**Liver phospholipids in female F344 rats over eight weeks of endurance treadmill training**

Adult (6-month-old) female Fischer 344 rats ran on a treadmill five days a week on a progressive programme at about 70% of their maximal oxygen uptake for one, two, four or eight weeks. Sedentary controls were handled on a stationary treadmill on the same schedule. Lipids were extracted from powdered liver with isopropanol and measured by reversed-phase liquid chromatography–mass spectrometry in negative ion mode, which mainly detects phospholipids, sphingomyelins and ceramides.

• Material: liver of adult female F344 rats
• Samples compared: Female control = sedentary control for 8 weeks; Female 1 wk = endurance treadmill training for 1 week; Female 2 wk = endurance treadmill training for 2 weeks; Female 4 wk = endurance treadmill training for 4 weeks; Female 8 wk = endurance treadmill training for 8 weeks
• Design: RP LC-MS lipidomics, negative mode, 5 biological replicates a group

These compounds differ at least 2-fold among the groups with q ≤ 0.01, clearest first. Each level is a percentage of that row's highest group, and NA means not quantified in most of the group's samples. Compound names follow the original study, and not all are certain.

| Molecule | Female control | Female 1 wk | Female 2 wk | Female 4 wk | Female 8 wk |
| --- | --- | --- | --- | --- | --- |
| PC 16:0_20:5 | 75 | 46 | 45 | 75 | 100 |
| PE 16:0_20:5 | 80 | 48 | 44 | 82 | 100 |
| PE 16:0_16:1 | 73 | 41 | 42 | 69 | 100 |
| PI 16:0_22:6 | 62 | 41 | 48 | 100 | 65 |
| PI 18:0_20:3 | 73 | 49 | 46 | 91 | 100 |
| PE 16:1_22:6 | 100 | 52 | 49 | 79 | 80 |

Most of the rows that vary carry omega-3 fatty acids, either eicosapentaenoate (20:5) or docosahexaenoate (22:6), in phosphatidylcholine, phosphatidylethanolamine or phosphatidylinositol. The 20:5 species are lowest after one and two weeks of training and highest at eight weeks. The sedentary controls were collected alongside the eight-week group, while the shorter training groups were collected at other times, so part of the difference at one and two weeks may reflect when the animals were collected rather than training itself.